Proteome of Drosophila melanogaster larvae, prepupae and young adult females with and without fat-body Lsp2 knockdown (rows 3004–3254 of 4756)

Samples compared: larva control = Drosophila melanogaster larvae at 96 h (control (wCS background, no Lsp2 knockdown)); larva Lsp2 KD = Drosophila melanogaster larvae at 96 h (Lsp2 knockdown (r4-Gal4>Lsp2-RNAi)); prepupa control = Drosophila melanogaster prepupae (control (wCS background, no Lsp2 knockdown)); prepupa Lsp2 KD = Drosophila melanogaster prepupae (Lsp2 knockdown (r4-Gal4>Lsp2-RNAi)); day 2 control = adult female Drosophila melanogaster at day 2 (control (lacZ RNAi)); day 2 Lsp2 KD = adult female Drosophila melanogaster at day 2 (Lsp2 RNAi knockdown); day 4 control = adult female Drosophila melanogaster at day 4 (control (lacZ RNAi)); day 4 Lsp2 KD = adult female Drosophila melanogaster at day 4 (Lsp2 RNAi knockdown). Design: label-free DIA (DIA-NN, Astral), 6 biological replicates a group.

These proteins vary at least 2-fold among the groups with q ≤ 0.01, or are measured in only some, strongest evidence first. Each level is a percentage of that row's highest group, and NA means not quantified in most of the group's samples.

gene	protein_id	name	larva control	larva Lsp2 KD	prepupa control	prepupa Lsp2 KD	day 2 control	day 2 Lsp2 KD	day 4 control	day 4 Lsp2 KD
Dmel\CG14419	Q9W4V3	RH61722p	NA	NA	78	72	93	100	56	44
AIMP2	Q9VUR3	Probable aminoacyl tRNA synthase complex-interacting multifunctional protein 2	45	55	85	99	98	100	85	81
Ork1	Q94526	Open rectifier potassium channel protein 1	NA	NA	30	62	100	99	76	76
RpS15Ab	Q7KR04	Small ribosomal subunit protein uS8B	35	34	96	100	44	55	41	45
Alp12	Q9VIW9	alkaline phosphatase	100	91	35	35	32	49	47	61
Mrtf	B7Z043	Myocardin-related transcription factor, isoform H	NA	NA	100	71	29	31	24	28
SuUR	Q9VTE2	Protein suppressor of underreplication	NA	NA	27	32	100	95	71	72
Dmel\CG4610	Q9W245	Protein MTO1 homolog, mitochondrial	80	100	46	43	59	58	97	92
Oatp58Dc	Q9W269	Solute carrier organic anion transporter family member	59	54	31	43	87	72	97	100
BomBc3	Q9VD48	Bomanin bicipital 3, isoform A	NA	NA	21	40	100	75	86	93
Hgsnat	Q9W4F7	Heparan-alpha-glucosaminide N-acetyltransferase, isoform A	47	51	38	41	100	84	62	62
Ccp84Af	O97063	Ccp84Af	54	100	24	22	NA	NA	NA	NA
p120ctn	Q7PLI0	Adherens junction protein p120	53	66	40	38	100	91	90	92
Pka-C1	P12370	cAMP-dependent protein kinase catalytic subunit 1	100	99	55	48	51	55	49	55
Acbp5	Q9VSP9	Acyl-CoA binding protein 5	100	59	34	32	NA	NA	NA	NA
Dmel\CG16989	Q9W5D3	HEAT repeat-containing protein 6	74	70	94	100	68	68	47	41
Pgm1	Q9VUY9	Phosphoglucomutase 1	60	45	79	78	84	82	100	77
Trxr1	P91938	Thioredoxin reductase 1, mitochondrial	38	31	89	77	61	99	100	72
Snap24	Q9VH76	Synaptosomal-associated protein	40	41	83	92	100	93	75	85
CG5316	Q8MSG8	Aprataxin-like protein	65	57	100	78	38	38	59	53
Arc42	Q9VDT1	Short-chain specific acyl-CoA dehydrogenase, mitochondrial	64	70	44	52	79	78	100	99
Dmel\CG3907	Q6IDE2	GH07226p	47	37	87	100	53	52	52	46
AP-1gamma	Q7KVR8	AP-1 complex subunit gamma	64	64	100	99	47	50	49	49
hoip	Q9U3Z7	NHP2-like protein 1 homolog	34	41	95	85	100	95	84	83
exd	P40427	Homeobox protein extradenticle	NA	NA	34	33	100	95	80	77
Muc68Ca	Q7KUH2	Mucin 68Ca	85	100	11	30	NA	NA	NA	NA
mRpS4	Q7JZ53	U3 small nucleolar ribonucleoprotein protein IMP3	34	NA	93	100	43	37	33	33
Larp4B	Q9I7T7	La-related protein Larp4B	83	100	61	64	45	38	48	49
CG6448	M9PDE6	Uncharacterized protein, isoform K	56	73	49	54	100	93	94	92
Bub3	Q9VAJ2	Bub3, isoform A	49	54	54	45	100	93	95	96
Rnf11	L0MLM5	Uncharacterized protein, isoform B	NA	NA	38	41	100	86	92	84
Dmel\CG13928	Q9W0C3	GH11843p	NA	NA	49	42	100	94	89	90
Sfxn1-3	Q9VN13	Sideroflexin-1-3	51	42	86	66	74	88	100	100
Dmel\CG11679	Q9VXQ8	GM02445p	33	46	77	93	100	90	90	91
PSMG1	Q9VNI4	Proteasome assembly chaperone 1	59	72	100	100	38	49	47	43
Dmel\CG3719	O76877	EG:132E8.3 protein	73	100	35	41	43	51	50	52
Coq9	Q8MKN0	Ubiquinone biosynthesis protein COQ9, mitochondrial	59	66	39	45	69	60	100	99
Dmel\CG9586	M9PD03	Coiled-coil domain-containing protein 43	62	64	89	100	84	80	39	38
fz2	M9PFW3	Frizzled 2, isoform F	39	35	75	87	100	93	68	68
Fitm2	Q9VRJ2	Acyl-coenzyme A diphosphatase FITM2	100	90	49	55	43	46	46	47
danr	Q9VBW9	Protein distal antenna-related	NA	NA	67	100	19	23	18	15
sut1	Q7KK97	LD44652p	NA	NA	100	94	17	17	26	33
Mau2	Q9VFC0	MAU2 chromatid cohesion factor homolog	NA	NA	34	32	99	94	84	100
EMC3	Q9VKR0	ER membrane protein complex subunit 3	100	79	43	39	52	54	60	64
sturkopf	Q9W0H3	Lipid droplet-associated hydrolase	88	86	86	100	49	47	51	46
Jhbp2	A0A0B4KF22	Juvenile hormone binding protein 2, isoform E	NA	NA	41	46	63	57	98	100
Rint1	Q9VS46	RINT1-like protein	100	90	77	82	50	51	50	44
Dmel\CG17919	Q9VI09	GH14494p	75	40	87	82	98	100	89	93
Vps36	Q9VU87	Vacuolar protein-sorting-associated protein 36	100	88	64	76	47	44	43	43
Dmel\CG5131	Q9VJD0	Mitochondrial inner membrane protease ATP23	82	100	50	43	74	60	94	83
Klp68D	P46867	Kinesin-like protein Klp68D	37	NA	37	37	100	89	81	79
Dd	Q9VRG7	CTD nuclear envelope phosphatase 1 homolog	39	43	91	100	75	79	76	70
row	A0A0B4KER0	Relative of woc, isoform C	51	50	61	57	100	100	97	100
Ugt36E1	Q9VJ45	UDP-glucuronosyltransferase	NA	NA	25	42	100	43	86	29
cin	P39205	Molybdenum cofactor synthesis protein cinnamon	62	50	55	54	93	88	99	100
TfIIA-L	P52654	Transcription initiation factor IIA subunit 1	58	27	100	95	37	45	52	56
RpS28b	Q9W334	Small ribosomal subunit protein eS28	90	55	100	93	41	49	53	47
Nubpl	Q9V9M8	Iron-sulfur cluster transfer protein Nubpl	NA	39	48	62	75	71	93	100
TSG101	Q9VVA7	Tumor suppressor protein 101	59	60	96	100	49	54	51	52
Dmel\CG3270	A1Z6N5	FAD-dependent oxidoreductase domain-containing protein 1	45	52	62	100	66	45	84	64
PCNA2	Q9VIT0	Proliferating cell nuclear antigen 2	NA	NA	48	24	100	85	76	74
Atg17	Q7KTS2	Autophagy-related 17, isoform B	53	49	90	100	49	44	47	45
Spg7	Q9W4W8	Paraplegin, isoform A	50	59	58	65	90	94	96	100
Golgin97	A0A0B4K775	Centrosomin's beautiful sister, isoform B	100	80	78	77	38	37	33	34
CT15971	M9PHT8	Uncharacterized protein, isoform D	37	57	NA	100	38	32	52	49
Ag5r	Q9VY18	Antigen 5-related, isoform A	NA	NA	23	30	28	35	49	100
Blos1	A1Z9S1	Biogenesis of lysosome-related organelles complex 1 subunit 1	83	100	35	30	35	40	34	33
Dmel\CG11788	Q4V3Z5	Sister chromatid cohesion protein DCC1	82	80	100	84	34	42	37	40
anon-WO0107627.3	Q9VZR5	RE46159p	100	77	57	84	51	36	31	39
UbcE2H	Q7JW03	E2 ubiquitin-conjugating enzyme	NA	NA	43	50	100	96	81	80
Gint3	Q7K0S5	GDI interacting protein 3, isoform B	46	46	50	63	100	93	82	89
stc	P40798	Protein shuttle craft	87	100	41	57	39	39	40	39
Ccp84Ag	O97064	Ccp84Ag	37	45	84	52	57	43	90	100
GH07925p	Q9VVU1	Short/branched chain specific acyl-CoA dehydrogenase, mitochondrial	87	77	89	67	47	56	100	90
March5	Q9VN18	E3 ubiquitin-protein ligase MARCHF5	53	57	86	100	43	44	46	46
krz	Q9V393	Kurtz arrestin	62	61	50	52	92	94	100	97
C1GalTA	Q7K237	Glycoprotein-N-acetylgalactosamine 3-beta-galactosyltransferase 1	62	73	36	34	98	87	98	100
puml	Q5U191	Pummelig, isoform A	46	55	74	100	94	99	62	70
Dmel\CG9281	Q9VXR5	ATP-binding cassette sub-family F member 2	100	83	47	50	48	52	40	39
BcDNA:RH09070	Q9W4U2	RH09070p	53	44	90	86	70	58	100	84
His4	P84040	Histone H4	35	34	100	53	60	77	75	75
anon2A5	Q9VES8	RE28913p	45	40	100	71	81	74	100	91
Dgkepsilon	Q7K579	Diacylglycerol kinase	NA	NA	38	42	97	91	92	100
bves	G7H830	Bves, isoform C	NA	NA	28	NA	93	100	71	78
l(2)k04810	Q7JYZ0	lysozyme	NA	NA	100	80	36	33	36	33
Ptpmeg	Q9W0R3	Tyrosine-protein phosphatase	45	52	65	69	100	94	86	89
Vajk2	Q8SZM2	RH04334p	100	73	49	51	72	61	36	57
MBD-like	A0A0B4KGZ0	Methyl-CpG binding domain protein-like, isoform C	89	100	63	60	41	44	36	39
pigeon	Q24118	Protein pigeon	NA	NA	29	40	95	88	97	100
Sxl	P19339	Protein sex-lethal	70	29	36	86	100	96	90	85
eca	Q9I7K5	Transmembrane emp24 domain-containing protein eca	46	53	100	87	46	52	48	50
Dmel\CG8726	A1Z782	PX domain-containing protein kinase-like protein	NA	NA	42	46	89	99	100	95
loqs	Q9VJY9	Protein Loquacious	42	37	44	47	90	100	88	95
Rpt5	Q9V3V6	26S proteasome regulatory complex subunit p50	50	49	100	98	65	69	61	66
qtc	Q9VMU5	Protein quick-to-court	48	NA	40	35	100	98	77	78
rumi	Q8T045	O-glucosyltransferase rumi	100	89	84	94	44	57	47	43
Nulp1	Q9Y109	BcDNA.GH11023	56	44	100	100	49	48	51	48
CG15774	Q9W490	FI04818p	82	100	38	37	60	58	53	54
Mef2	P40791	Myocyte-specific enhancer factor 2	NA	NA	100	65	27	30	28	33
g	P54362	AP-3 complex subunit delta	47	45	96	100	75	82	61	64
CG5477	A1ZBB4	Uncharacterized protein, isoform B	49	44	73	73	90	89	91	100
Alsin2	Q9VVI1	Putative RNA-binding protein Alsin2	41	44	67	59	81	83	100	99
rnh1	A1Z768	Ribonuclease H1	NA	NA	35	33	100	100	62	67
CAHbeta	Q9VHJ5	Carbonic anhydrase	NA	NA	35	45	54	65	96	100
CG8907-RB	H9ZYQ1	FI19927p1	74	100	42	35	NA	NA	NA	NA
Cpr57A	Q7K5J8	Cuticular protein 57A, isoform A	43	43	85	61	80	86	88	100
CG2396	A1Z7K2	FI03455p	71	79	100	84	46	46	44	44
Pef	Q7K2L7	GH27120p	92	87	44	47	81	99	87	100
larp	Q9VAW5	La-related protein 1	100	78	73	83	60	55	50	46
CG9865(uORF1)	B7YZN8	GH02741p1	33	NA	NA	NA	100	99	76	68
cN-IIIB	Q9W197	7-methylguanosine phosphate-specific 5'-nucleotidase	46	50	100	96	51	53	67	64
DmelL2	Q9VB89	FI01825p	100	NA	11	NA	NA	NA	NA	NA
otk	Q6AWJ9	Tyrosine-protein kinase-like otk	100	88	96	99	76	70	47	46
Pebp1	Q9VD01	LP12095p	100	81	38	40	NA	NA	NA	NA
Rnf146	B7Z078	E3 ubiquitin-protein ligase	NA	NA	38	40	100	98	95	83
anon-EST:Posey268	Q9W5T4	RE33981p	47	46	90	97	100	89	83	84
mEFTs	Q9VJC7	Elongation factor Ts, mitochondrial	86	87	48	47	100	100	83	85
MTPAP	O46102	Poly(A) RNA polymerase, mitochondrial	100	87	39	44	69	59	58	55
Dmel\CG11857	A0A140SRF8	Uncharacterized protein, isoform C	100	92	39	54	46	44	47	42
CG10057	Q9VBX4	LD36051p	54	64	57	48	100	96	82	90
Targ1	Q9VP69	ADP-ribose glycohydrolase OARD1	32	NA	66	100	52	59	72	79
mora	Q9VCC0	Cysteine and histidine-rich domain-containing protein morgana	49	47	100	95	65	79	42	47
Decay	Q9VET9	AT03047p	100	77	42	48	NA	NA	NA	NA
dind	E2QCZ3	Diamond	98	71	100	97	48	51	45	45
oys	Q6NN55	Lysophospholipid acyltransferase 6	100	93	56	68	57	58	29	31
Ugt37C1	Q7K7B0	EG:EG0003.4 protein	80	100	44	34	NA	NA	NA	NA
smg	Q23972	Protein Smaug	86	100	19	29	50	52	38	43
Dmel\CG4658	Q9VL57	RE10231p	70	53	95	100	45	47	55	63
Dmel\CG4377	Q9W2C4	GH06474p	87	100	33	NA	38	41	49	42
GstT2	A1Z7X7	Glutathione S transferase T2	NA	NA	41	32	71	100	73	87
Dmel\CG4830	Q9VGC5	Luciferin 4-monooxygenase	27	25	100	72	NA	NA	NA	NA
Gdh	P54385	Glutamate dehydrogenase, mitochondrial	48	48	100	76	90	82	90	92
CG32051	M9PF03	Uncharacterized protein, isoform O	16	NA	100	67	29	28	16	18
GstZ1	Q9VHD3	Probable maleylacetoacetate isomerase 1	NA	NA	39	45	61	64	100	86
Dmel\CG6984	Q7K1C3	Enoyl-CoA hydratase domain-containing protein 3, mitochondrial	46	48	68	73	76	87	98	100
Dmel\CG6299	Q9VXV1	RH52220p	83	74	100	93	59	68	44	42
l(3)80Fg	Q7PLG1	DnaJ homolog subfamily C member 16	NA	NA	41	41	65	55	100	82
Dera	Q7K209	deoxyribose-phosphate aldolase	66	62	100	99	56	56	58	48
eIF1A	Q9VEA1	Eukaryotic translation initiation factor 4C	50	100	40	42	44	42	42	41
Wbp2	M9PF27	WW domain binding protein 2, isoform D	NA	NA	44	41	85	84	100	90
CG15376	M9PGE8	Uncharacterized protein, isoform F	NA	100	NA	NA	23	34	22	24
Tango11	Q961C9	Transport and Golgi organization protein 11	45	43	95	100	70	67	81	85
bon	A0A0B4KGE5	Bonus, isoform C	36	NA	74	68	100	100	86	88
Smn	Q9VV74	Survival motor neuron protein	33	NA	93	100	40	33	43	50
Dmel\CG34140	Q0E8K6	tRNA pseudouridine synthase	36	NA	36	30	70	67	94	100
Dmel\CG11858	Q9VBU4	Peptidyl-prolyl cis-trans isomerase	36	43	100	100	58	61	54	46
BCAS2	Q9VAY6	Pre-mRNA-splicing factor SPF27	99	100	53	48	42	38	44	51
Mat89Ba	Q8IH00	Nucleolar protein 6	52	54	100	100	48	44	43	44
Hmgcl	Q9VM58	hydroxymethylglutaryl-CoA lyase	88	100	46	46	67	62	98	89
Eno	P15007	Enolase	45	49	100	89	54	53	57	56
GstT4	Q8MRM0	GH16740p	50	53	77	100	40	47	52	52
zf30C	Q9VL91	LD23102p	47	49	71	66	99	100	97	92
BG:DS03323.1	Q9V453	Protein strawberry notch homolog 1	NA	NA	45	27	100	94	91	88
Dmel\CG6340	Q9VXU3	GH25653p	NA	NA	35	37	100	96	69	73
Dmel\CG4462	Q9VDS0	IP21853p	74	83	37	51	89	100	81	83
Dmel\CG4887	Q9VPY4	FI21118p1	47	NA	51	51	100	90	74	80
Snmp1	Q9VDD3	Sensory neuron membrane protein 1	56	NA	34	17	66	73	89	100
osi	Q9VJG4	Electron transfer flavoprotein regulatory factor 1 homolog	36	47	96	100	46	55	64	65
CG10982	Q8IQI5	Uncharacterized protein, isoform B	89	100	42	45	69	63	51	52
CG17467	Q59DP3	Uncharacterized protein, isoform C	54	46	78	46	87	93	89	100
Dmel\CG32706	Q8IRM9	Activator of basal transcription 1	NA	NA	100	NA	16	13	17	9
Dmel\CG13492	Q8MLU9	DUF753 domain-containing protein	45	100	14	23	NA	NA	NA	NA
AttD	Q9VEH5	Attacin-D	100	NA	68	44	59	NA	19	NA
stau	P25159	Maternal effect protein staufen	55	NA	34	38	100	92	79	83
Dmel\CG6805	A0A0B4K7D8	Uncharacterized protein, isoform B	46	51	59	62	78	76	100	92
anon-69Ag	Q9VTX1	FI19811p1	100	92	85	91	37	48	37	45
St3	A0A0B4KF40	Sulfotransferase 3, isoform C	70	84	36	46	90	100	90	95
IntS3	Q7PLS8	Integrator complex subunit 3	100	88	85	91	49	55	51	51
Csl4	Q9VKJ4	Csl4	100	90	41	34	67	62	58	56
fdl	Q8WSF3	Probable beta-hexosaminidase fdl	48	51	60	63	97	96	98	100
qkr58E-3	O44434	QKR58E-3	NA	NA	57	36	100	95	90	96
Dmel\CG30392	Q8MLW4	Uncharacterized protein, isoform A	49	52	52	55	100	94	81	79
Dmel\CG2258	Q9W3K6	LD35927p	NA	NA	30	34	95	88	99	100
Mal-A3	P07192	Maltase A3	67	100	33	33	NA	NA	NA	NA
Hacd2	Q9VJX8	Very-long-chain (3R)-3-hydroxyacyl-CoA dehydratase	53	67	100	88	39	39	41	41
Dmel\CG12123	Q9W3F5	GH02722p	NA	NA	32	41	73	82	100	97
twf	Q9VFM9	Twinfilin	86	87	100	97	52	48	46	48
Dmel\CG7071	Q8SXS0	RE40914p	81	74	100	82	53	56	49	50
Dmel\CG13605	Q9VCD3	LP20373p	NA	NA	79	100	33	31	36	28
Dmel\CG17266	Q4V5H1	Peptidyl-prolyl cis-trans isomerase	85	96	100	89	41	41	59	54
Dmel\CG11927	Q9VR36	LD16635p	100	NA	52	48	26	19	32	32
Naxe	Q9W2Y3	NAD(P)H-hydrate epimerase	100	73	73	87	26	34	47	31
Rab35	Q9W5X0	LD21953p	68	74	46	42	84	88	99	100
Dmel\CG2931	Q9VND7	RNA-binding protein 42	NA	NA	38	55	94	89	100	97
da	P11420	Protein daughterless	64	NA	97	100	35	42	34	34
Dmel\CG5883	Q9VTR0	Chitin-binding type-2 domain-containing protein	52	69	NA	NA	100	90	30	43
Kank	A8DYE0	Kank, isoform D	90	100	52	66	43	49	43	47
Syn1	M9PGE3	Syntrophin-like 1, isoform C	NA	NA	38	38	100	94	81	91
MYPT-75D	M9PFV2	Myosin phosphatase targeting subunit 75D, isoform B	89	100	41	48	66	61	60	61
Dmel\CG15653	Q9W2M9	FI16623p1	100	96	48	58	34	45	43	43
peng	O61345	Protein penguin	89	100	64	59	60	61	48	49
Dmel\CG13654	Q9VBW1	Uncharacterized protein, isoform A	NA	NA	40	38	88	84	100	84
SmydA-5	Q8T3Z4	AT24727p	100	73	NA	NA	20	18	28	28
cg12288	Q9VJG2	RRM domain-containing protein	83	100	54	44	40	40	44	44
betaGlu	Q9V9T9	Beta-glucuronidase	NA	86	84	100	33	22	33	21
rictor	Q9VWJ6	FI03615p	40	54	51	54	100	98	93	94
Dmel\CG4080	Q9VSX7	LD02310p	39	36	84	100	57	59	57	52
cg7903	A0A0B4KI59	Uncharacterized protein, isoform B	NA	NA	35	36	89	75	82	100
Zw10	Q9W4X9	Centromere/kinetochore protein zw10	44	NA	100	92	47	56	55	54
Prim2	Q9VPH2	DNA primase large subunit	91	100	80	77	NA	NA	38	32
lola	Q9V5M6	Longitudinals lacking protein, isoforms J/P/Q/S/Z	38	NA	87	88	78	100	73	89
mRpS23	Q8IP62	Mitochondrial ribosomal protein S23	92	100	80	90	50	48	72	72
DEF8	Q9VTT9	Differentially expressed in FDCP 8 homolog	NA	NA	44	39	100	93	73	71
ebi	Q95RJ9	F-box-like/WD repeat-containing protein ebi	86	100	50	46	72	71	61	62
Cyp9b1	Q9V4I0	Cytochrome P450 9b1	71	66	74	100	38	39	41	41
Dmel\CG10581	Q9VP84	IP06402p	NA	NA	40	41	55	53	100	85
Con	Q01819	Connectin	NA	NA	27	27	87	100	94	99
RnpS1	Q9VHC0	LD23870p	85	100	43	42	92	91	84	99
GstE13	Q7JVI6	Glutathione S transferase E13, isoform A	88	100	52	46	67	63	84	81
Mdh1	Q9VKX2	Malate dehydrogenase	46	38	100	84	67	64	76	67
spag	Q9V3E9	RNA polymerase II-associated protein 3	56	51	100	90	60	56	45	43
Lapsyn	Q9W2J7	GH22922p	NA	NA	43	49	100	98	89	87
Anp32a	Q9V895	Acidic leucine-rich nuclear phosphoprotein 32 family member A	73	84	100	85	46	53	58	63
fl(2)d	Q9Y091	Pre-mRNA-splicing regulator female-lethal(2)D	NA	NA	35	32	100	92	74	83
AIF	Q9VQ79	Putative apoptosis-inducing factor 1, mitochondrial	98	100	50	58	73	69	63	63
Arp2	P45888	Actin-related protein 2	96	90	50	44	100	98	85	85
Sec13	Q9V3J4	Protein SEC13 homolog	48	54	79	92	98	100	93	94
Arl5	Q9VSG8	ADP-ribosylation factor-like 5	100	75	59	62	45	45	36	38
anon-WO0140519.48	Q9VFN5	10 kDa heat shock protein, mitochondrial	7	16	100	NA	NA	NA	NA	NA
Dlip3	Q7JZD5	Dorsal interacting protein 3	NA	NA	29	33	100	97	99	97
CG8185	Q7K4H1	LD40680p	63	NA	100	86	21	NA	39	37
Ibf2	Q9VHG6	Insulator binding factor 2	38	NA	55	66	100	97	80	80
nec	Q7JWX3	GH10112p	52	48	94	100	88	82	96	89
Pepck2	Q7JXB5	phosphoenolpyruvate carboxykinase (GTP)	47	33	100	91	56	63	61	71
anon-WO0118547.426	Q9VHW5	LD38634p	47	81	38	32	67	56	96	100
Ugt301D1	Q9VJ81	UDP-glucuronosyltransferase	39	58	38	100	36	28	38	28
Dmel\CG10660	M9PI40	Uncharacterized protein, isoform B	100	99	49	62	48	50	51	50
Lamtor4	Q9VZL6	Ragulator complex protein LAMTOR4 homolog	99	100	75	94	49	51	41	48
CG18490	M9PF53	Uncharacterized protein, isoform I	56	42	100	94	54	48	43	48
SREBP	Q9VW37	LP12374p	99	100	69	75	45	43	48	47
PolA2	Q9VB62	DNA polymerase alpha subunit B	NA	NA	100	84	26	20	49	35
Cyp317a1	Q9V776	Probable cytochrome P450 317a1	100	86	43	38	84	87	50	57
Cyp4p1	Q9V558	Cytochrome P450 4p1	37	55	32	100	61	57	100	72
FER	P18106	Tyrosine-protein kinase Fer	63	NA	43	43	89	100	57	65
ND-ASHI	Q9W3X7	NADH dehydrogenase [ubiquinone] 1 beta subcomplex subunit 8, mitochondrial	48	43	82	45	92	97	93	100
Dmel\CG5577	Q8SXC0	GH10306p	54	55	47	51	82	79	100	91
CG9645	Q8ING0	Peptidase S1 domain-containing protein	NA	NA	NA	35	95	93	94	100
Pax	Q9VIX2	Transforming growth factor beta-1-induced transcript 1 protein	100	91	49	54	67	63	59	59
beag	Q9VHH8	Beag	40	45	61	59	100	87	94	93
Ncc69	M9PCA7	Sodium chloride cotransporter 69, isoform C	67	49	53	66	96	100	86	82
Ccdc58	Q7KUT5	Protein MIX23	93	100	73	80	51	47	61	55
PGS1	Q8SYL0	CDP-diacylglycerol--glycerol-3-phosphate 3-phosphatidyltransferase	49	53	69	66	100	96	82	83
Dmel\CG15717	Q9VYG8	CG15717-PA	46	42	68	62	83	84	100	78
barr	Q9VIP9	Condensin complex subunit 2	NA	NA	100	93	42	37	52	49
Cyt-c-d	P04657	Cytochrome c-1	25	25	100	NA	NA	16	14	NA
Dmel\CG8560	Q961J8	GH20109p	57	100	29	44	NA	NA	NA	NA
Dmel\CG5323	Q7JVK8	GEO08987p1	38	39	36	39	86	80	100	89
Tom20	Q95RF6	LD34461p	100	90	63	55	40	51	52	51
Dmel\CG46440	A0A6H2EFZ8	C2H2-type domain-containing protein	100	80	40	48	19	17	23	23
CstF64	Q9VE52	Cleavage stimulation factor 64 kD subunit	46	44	100	97	52	56	69	70
Non2	Q9VZY0	LD45195p	45	52	45	44	100	87	85	82